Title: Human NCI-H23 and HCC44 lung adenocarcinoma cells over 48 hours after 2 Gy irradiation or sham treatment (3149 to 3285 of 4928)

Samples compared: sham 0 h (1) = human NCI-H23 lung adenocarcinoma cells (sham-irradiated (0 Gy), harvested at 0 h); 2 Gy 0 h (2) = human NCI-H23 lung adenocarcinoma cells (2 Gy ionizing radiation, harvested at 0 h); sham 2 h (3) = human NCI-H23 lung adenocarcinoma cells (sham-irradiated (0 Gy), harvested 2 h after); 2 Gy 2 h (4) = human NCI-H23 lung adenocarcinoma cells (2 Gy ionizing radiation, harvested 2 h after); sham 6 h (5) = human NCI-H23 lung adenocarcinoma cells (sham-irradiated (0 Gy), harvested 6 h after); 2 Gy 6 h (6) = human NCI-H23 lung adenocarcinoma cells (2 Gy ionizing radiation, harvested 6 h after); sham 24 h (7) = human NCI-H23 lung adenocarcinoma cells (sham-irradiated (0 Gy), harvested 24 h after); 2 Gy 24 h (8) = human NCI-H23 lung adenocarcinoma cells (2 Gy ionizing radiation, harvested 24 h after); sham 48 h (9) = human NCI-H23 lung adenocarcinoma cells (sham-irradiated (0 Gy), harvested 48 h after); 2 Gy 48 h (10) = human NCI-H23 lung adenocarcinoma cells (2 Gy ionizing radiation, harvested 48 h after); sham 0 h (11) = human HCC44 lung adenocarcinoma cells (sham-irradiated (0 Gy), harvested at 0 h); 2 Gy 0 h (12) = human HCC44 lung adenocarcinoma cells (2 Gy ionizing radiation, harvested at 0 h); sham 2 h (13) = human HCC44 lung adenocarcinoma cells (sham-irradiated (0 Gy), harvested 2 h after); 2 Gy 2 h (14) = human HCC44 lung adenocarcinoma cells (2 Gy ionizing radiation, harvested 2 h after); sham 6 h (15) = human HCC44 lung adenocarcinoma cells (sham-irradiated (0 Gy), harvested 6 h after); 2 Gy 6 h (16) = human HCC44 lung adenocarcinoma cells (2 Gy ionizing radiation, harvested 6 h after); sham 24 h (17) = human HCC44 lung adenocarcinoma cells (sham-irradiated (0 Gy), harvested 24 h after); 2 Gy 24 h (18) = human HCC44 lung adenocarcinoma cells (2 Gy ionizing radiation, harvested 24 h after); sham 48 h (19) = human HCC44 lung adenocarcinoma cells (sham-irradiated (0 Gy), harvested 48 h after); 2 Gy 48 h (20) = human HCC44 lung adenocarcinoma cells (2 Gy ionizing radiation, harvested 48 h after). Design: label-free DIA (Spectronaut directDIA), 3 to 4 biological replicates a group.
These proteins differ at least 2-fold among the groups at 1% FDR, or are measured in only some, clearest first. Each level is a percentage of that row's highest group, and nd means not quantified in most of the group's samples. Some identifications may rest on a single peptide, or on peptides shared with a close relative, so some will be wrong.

gene	sham 0 h (1)	2 Gy 0 h (2)	sham 2 h (3)	2 Gy 2 h (4)	sham 6 h (5)	2 Gy 6 h (6)	sham 24 h (7)	2 Gy 24 h (8)	sham 48 h (9)	2 Gy 48 h (10)	sham 0 h (11)	2 Gy 0 h (12)	sham 2 h (13)	2 Gy 2 h (14)	sham 6 h (15)	2 Gy 6 h (16)	sham 24 h (17)	2 Gy 24 h (18)	sham 48 h (19)	2 Gy 48 h (20)
RAB3GAP2	64	64	81	80	67	85	86	95	95	100	43	48	52	49	47	48	60	46	49	41
RNF10	54	48	59	70	78	58	66	94	96	100	39	nd	47	41	41	42	38	25	31	30
RPS3A	48	47	55	61	57	50	49	51	51	52	87	100	91	80	79	86	65	67	61	71
CLASP2	78	78	86	82	79	87	88	92	90	100	53	49	66	53	55	59	62	51	62	60
GBE1	30	31	38	46	36	40	41	52	46	67	73	61	72	53	67	69	100	56	76	55
PGRMC1	51	58	50	44	46	46	45	38	37	46	75	74	60	67	70	65	66	62	100	81
HSD3B7	27	39	36	28	36	32	41	50	100	69	nd	nd	27	25	nd	16	31	22	32	34
ORAI2	31	30	nd	16	36	29	32	27	71	nd	97	77	65	67	92	70	80	98	100	89
CNBP	54	48	74	50	47	63	62	50	40	49	63	73	69	81	92	77	82	71	100	77
SOD1	22	29	39	32	25	38	36	38	39	43	54	46	49	46	54	53	99	56	100	61
STT3B	57	58	45	52	57	51	50	47	52	48	100	91	85	75	82	82	76	93	73	97
LSM7	69	72	90	61	63	100	83	96	84	88	36	43	34	35	40	35	38	36	44	40
MYO1D	69	59	54	77	61	61	96	88	88	100	nd	nd	nd	20	nd	nd	nd	nd	72	nd
SFXN1	74	72	47	65	67	54	48	49	41	43	99	100	77	86	86	91	71	81	72	80
ATP2C1	73	69	51	66	66	56	53	54	51	49	100	95	86	84	84	87	79	86	86	95
ZNF593	78	76	100	84	70	68	60	42	34	26	63	63	71	89	68	82	65	56	59	54
PAWR	42	44	56	43	44	43	43	39	43	38	78	84	57	61	72	63	69	76	100	77
ARHGAP1	70	66	85	85	83	90	78	87	82	100	60	48	67	52	50	50	61	40	43	41
NDUFV2	69	68	55	58	56	51	49	45	39	39	89	90	68	81	80	79	81	88	100	84
PYGM	49	46	61	60	54	65	61	71	81	100	35	35	37	34	36	34	52	31	38	27
TSPAN14	33	44	40	31	33	35	45	44	44	48	81	78	60	64	80	69	71	79	100	87
CAMLG	89	100	90	76	77	83	76	74	97	87	58	50	43	50	43	44	48	48	64	62
UBE3C	58	60	79	80	65	84	82	100	93	91	46	41	55	47	46	50	59	39	42	32
TALDO1	25	27	40	40	31	37	35	43	44	48	55	49	58	48	61	55	100	56	74	50
EMP3	18	26	25	24	10	24	26	21	23	36	61	58	72	62	70	53	85	100	62	78
ELFN1	79	100	79	73	77	86	91	87	91	85	25	23	43	53	30	39	51	38	51	43
GEMIN7	83	73	92	91	81	72	98	98	100	93	36	27	54	45	51	50	49	36	41	31
WDR54	77	49	76	69	51	72	85	100	72	67	38	43	42	32	36	37	28	36	31	27
DNAJB1	89	87	100	87	87	91	90	93	92	87	62	59	63	61	63	66	71	50	57	52
ATP6V1B2	91	90	89	94	92	91	94	100	95	84	82	73	63	56	58	57	60	56	48	56
RAF1	69	72	81	88	78	91	89	95	100	93	45	41	52	49	44	53	55	46	43	48
H3-3A	100	44	24	45	72	32	30	29	39	26	26	59	15	18	23	21	14	23	8	12
MCMBP	64	60	92	92	74	94	86	100	78	84	35	37	49	48	42	48	62	39	41	31
CASK	50	53	39	48	51	49	46	48	62	50	63	66	57	56	56	58	64	74	86	100
OAT	95	100	64	75	98	79	78	81	92	77	55	56	55	61	50	52	53	57	47	57
RECQL5	51	44	50	54	50	49	61	59	61	52	84	73	87	81	79	86	81	89	86	100
ALG5	71	71	54	64	68	60	52	54	57	46	95	89	88	85	86	91	75	88	77	100
MCPH1	66	73	90	97	86	90	100	99	52	70	56	59	56	64	55	69	25	47	39	38
DCTN2	57	69	91	66	64	87	75	79	88	100	35	37	41	43	42	37	53	36	55	37
FBXO2	30	26	29	34	18	37	39	58	100	73	nd	nd	nd	nd	nd	nd	nd	nd	nd	nd
SLC2A8	85	100	74	68	87	85	73	66	48	53	34	32	39	63	40	48	40	40	47	40
RPL34	49	44	52	64	57	51	52	54	54	49	90	100	92	74	79	90	65	72	58	67
RANBP1	61	69	86	64	59	90	93	91	98	100	36	32	38	36	46	36	62	50	69	47
SEPTIN11	55	63	53	49	53	52	51	53	55	56	75	76	71	72	74	79	79	90	100	90
ADAMTS1	100	nd	nd	42	nd	nd	nd	nd	nd	nd	45	45	48	46	65	38	22	10	11	22
ISCU	82	100	74	62	74	65	66	62	68	62	36	39	32	39	38	36	41	46	66	53
ACOT8	100	96	77	81	91	80	77	78	83	80	54	55	45	52	46	50	41	48	56	61
PI4KB	76	68	84	91	79	86	81	92	85	100	42	34	55	46	48	48	53	44	34	34
RPS6	46	43	49	62	58	48	49	51	48	47	85	100	91	74	77	86	61	67	54	69
CRKL	75	79	99	80	85	92	93	94	100	98	47	41	42	45	49	45	70	53	59	53
ICOSLG	63	100	78	53	87	66	80	80	53	45	nd	nd	nd	29	nd	nd	nd	nd	nd	nd
SLC10A7	nd	nd	nd	25	nd	nd	nd	nd	nd	nd	68	84	91	100	79	69	73	57	62	89
CBX8	73	52	47	54	46	45	50	38	39	29	100	96	77	68	82	64	61	80	49	46
HEXIM1	55	59	96	64	66	80	87	76	85	100	31	38	53	61	54	52	64	60	74	58
IMPDH	56	58	82	78	67	81	76	89	85	100	45	43	49	49	45	45	60	39	54	42
REV1	81	64	100	88	90	70	100	74	66	66	56	nd	33	41	24	50	28	30	80	22
RPP30	92	73	96	96	93	87	92	96	88	100	44	45	56	64	59	57	56	53	45	56
AOC3	nd	nd	nd	nd	nd	14	nd	nd	nd	nd	100	nd	28	nd	35	17	17	nd	nd	nd
P4HTM	54	58	54	49	52	49	54	50	39	40	54	44	51	60	57	58	70	67	100	83
RAI1	54	42	23	21	27	20	38	23	47	21	59	100	43	51	68	46	59	88	64	59
SUB1	70	75	100	75	77	91	97	88	85	97	34	36	42	35	41	32	71	40	42	37
ZNF146	31	10	20	26	17	14	16	20	23	22	100	55	71	77	67	86	46	68	56	77
CALD1	56	74	70	64	60	64	49	41	40	42	79	71	73	76	76	74	71	68	100	83
ARHGEF39	62	63	57	100	55	51	62	55	23	nd	nd	nd	nd	nd	nd	19	nd	18	nd	nd
ACOX3	56	51	41	48	53	46	47	48	53	49	100	90	82	80	82	82	67	75	65	80
FAM32A	67	48	52	49	40	59	48	32	28	33	80	75	85	86	98	100	91	78	98	78
FZR1	100	74	90	73	89	91	83	86	41	57	51	65	59	71	72	85	60	56	36	30
TPRN	18	32	44	46	23	22	33	29	97	19	91	81	100	42	68	88	57	62	35	41
CDH13	95	29	82	86	100	35	30	58	35	57	69	67	54	54	64	71	50	89	94	66
PFDN4	54	65	93	58	57	86	78	82	91	100	34	33	32	36	45	42	54	36	51	34
MED13L	90	94	78	66	85	77	93	86	100	84	52	39	47	38	41	51	45	46	54	59
PIGX	61	56	47	50	49	50	46	47	55	45	100	91	76	74	93	92	86	85	87	92
C19orf12	85	87	97	69	63	83	88	73	84	100	45	41	34	48	30	37	47	30	35	30
GLB1L2	100	94	75	82	100	78	89	91	98	88	nd	nd	nd	25	nd	nd	nd	nd	nd	nd
SNRPA1	64	39	45	46	43	44	52	50	49	48	85	100	89	90	98	96	85	91	80	70
PFDN5	63	77	98	78	68	78	94	97	90	100	41	39	36	43	41	42	59	35	62	30
GMDS	40	47	58	67	53	65	70	82	100	87	34	27	47	41	38	45	65	37	53	37
WRNIP1	47	43	75	68	53	73	76	90	89	100	34	29	43	40	43	37	62	34	44	35
PER1	42	37	63	53	42	57	65	81	100	100	nd	nd	29	nd	nd	23	34	nd	nd	21
PITRM1	100	97	70	80	90	80	68	73	77	72	63	62	54	62	54	56	51	57	49	57
RAD51C	41	37	46	56	43	47	54	56	46	53	63	61	100	85	83	96	66	64	59	61
KIFAP3	65	50	70	64	59	71	76	100	87	88	27	32	58	36	30	37	53	36	42	40
RTEL1	59	41	100	98	86	78	92	95	69	93	nd	nd	58	46	nd	33	70	22	27	35
MRPL23	81	73	58	71	75	58	53	56	51	42	96	100	81	86	79	84	71	81	81	92
AKR7A2	75	74	71	80	77	83	82	94	100	100	54	54	55	52	50	52	62	49	55	50
MRPL44	81	79	58	67	72	63	59	58	51	44	94	96	80	83	78	87	73	86	89	100
SNAPC3	23	34	41	24	44	31	23	20	20	37	62	69	100	99	86	93	65	74	75	63
CMSS1	100	82	96	94	92	84	81	84	98	96	55	53	60	61	58	60	50	56	46	52
CYB5B	43	61	43	50	54	42	36	34	41	39	76	77	60	71	74	66	79	81	100	85
IFT140	76	77	58	87	75	76	96	95	98	100	54	34	40	50	41	45	53	40	54	57
PAAT	28	38	57	54	43	54	50	62	73	71	78	80	64	79	74	82	89	71	96	100
MYEF2	100	62	40	40	49	40	52	45	38	33	nd	nd	nd	nd	nd	nd	nd	17	nd	nd
TXNL4A	100	62	76	65	76	62	74	85	74	60	47	21	51	43	35	37	42	48	45	33
TGS1	61	63	75	77	68	75	77	100	89	87	49	33	58	60	55	48	50	38	40	37
MAP3K1	56	53	56	56	57	63	64	84	46	100	35	nd	32	28	nd	23	39	42	47	48
BSDC1	63	68	81	65	53	68	75	74	75	100	39	20	34	36	30	36	43	23	57	36
HMGB2	46	50	52	42	48	48	47	45	53	56	48	47	51	61	59	53	61	55	100	85
POLR2L	100	73	85	90	80	83	82	82	58	52	53	67	48	53	50	47	55	56	42	44
UHRF1	98	77	50	55	58	50	45	36	31	30	100	91	59	65	91	65	37	65	26	33
NAE1	52	51	67	69	60	74	78	89	100	86	41	37	43	39	38	41	66	33	43	33
DNTTIP2	86	52	45	54	53	42	47	39	30	24	88	100	73	78	91	78	49	70	46	56
OGFOD3	68	62	53	58	61	60	59	56	52	45	85	83	77	74	76	87	80	82	84	100
TM2D1	79	100	92	67	79	77	83	85	85	62	40	50	45	44	26	27	40	41	37	43
PPP2CB	69	70	77	76	69	86	86	95	100	88	49	41	53	48	50	50	60	47	51	45
IBTK	51	57	53	53	52	58	70	86	100	77	26	68	37	26	47	39	37	49	48	50
UBE2D3	65	64	81	78	71	78	95	90	100	92	41	42	50	51	55	52	65	59	52	59
ZDHHC24	37	74	nd	59	81	92	83	70	100	66	nd	nd	nd	nd	nd	nd	25	24	13	50
MBD4	38	39	52	39	40	40	33	40	30	35	100	53	79	91	96	81	84	98	84	93
IGFBP7	53	65	43	45	43	46	48	41	45	42	79	82	73	73	78	83	74	100	86	87
PSMG2	50	47	56	68	57	63	59	67	66	69	72	69	83	67	80	80	100	78	90	98
SLC25A15	69	67	44	61	64	51	47	48	43	43	87	84	76	83	79	82	78	82	83	100
TRPT1	42	37	54	54	54	39	49	74	100	80	44	33	37	34	37	41	34	27	31	29
NDFIP2	33	35	42	36	17	30	31	27	20	nd	100	54	61	76	63	62	64	63	64	64
BSCL2	53	56	46	57	63	55	48	47	58	52	92	82	81	78	70	82	92	100	79	86
TOX4	86	55	71	42	41	46	58	32	32	29	100	98	62	70	94	73	70	87	72	57
TUBB8B	50	55	73	58	51	62	63	71	100	73	29	32	19	22	27	26	22	28	39	25
CHCHD6	94	100	86	65	84	74	80	72	63	76	42	45	37	46	45	42	47	49	63	49
KCTD3	47	52	55	48	52	53	62	55	51	55	81	59	79	71	89	85	77	72	100	84
TMSB10	48	61	100	66	63	82	80	88	87	93	27	32	21	23	29	24	48	20	44	21
TMEM243	29	50	45	36	37	40	42	40	40	57	67	51	62	66	71	66	81	85	100	81
IFT56	86	82	89	90	83	90	83	97	88	100	37	59	54	49	55	47	56	45	32	47
H2BC12/H2BC5/H2BC4/…	100	37	23	30	42	28	24	20	27	22	18	55	11	14	29	17	10	16	10	9
BRD2	100	62	59	58	52	45	52	46	39	37	56	52	60	55	59	55	43	53	29	31
FKTN	nd	27	nd	nd	nd	31	nd	nd	nd	nd	88	72	77	100	59	76	46	63	49	53
METTL1	52	47	73	79	59	57	83	97	81	100	32	31	46	34	26	29	51	23	33	26
ALS2	69	53	58	71	53	55	71	82	84	100	nd	nd	48	49	20	25	33	22	30	38
SUGP1	83	66	82	55	53	59	60	45	36	42	86	80	62	82	100	84	79	86	85	65
FAS	79	100	75	61	67	69	74	72	81	78	26	23	22	28	32	25	38	35	54	49
MCM2	73	67	98	96	90	96	99	100	87	98	48	49	56	56	62	46	76	60	88	83
UCHL5	46	44	53	56	47	48	60	62	65	72	83	84	85	78	95	84	100	77	82	66
BORCS6	92	100	92	73	81	83	94	87	88	100	48	41	39	55	44	43	60	53	76	55
ACTR3B	80	86	68	78	87	82	82	87	100	87	57	64	68	52	54	61	54	56	50	53
NUTF2	56	51	77	67	47	73	70	86	91	100	39	32	35	32	39	35	55	34	46	28
PTPA	61	58	78	78	64	72	82	100	92	97	43	36	43	38	40	44	69	45	50	43
PREP	55	54	72	76	62	76	82	94	100	94	42	39	39	36	38	42	64	36	54	41
CHP1	55	61	60	47	48	48	48	43	50	56	91	91	69	80	84	84	80	77	100	79
AMMECR1	63	57	70	70	71	61	62	60	49	57	93	89	100	93	96	96	74	85	74	83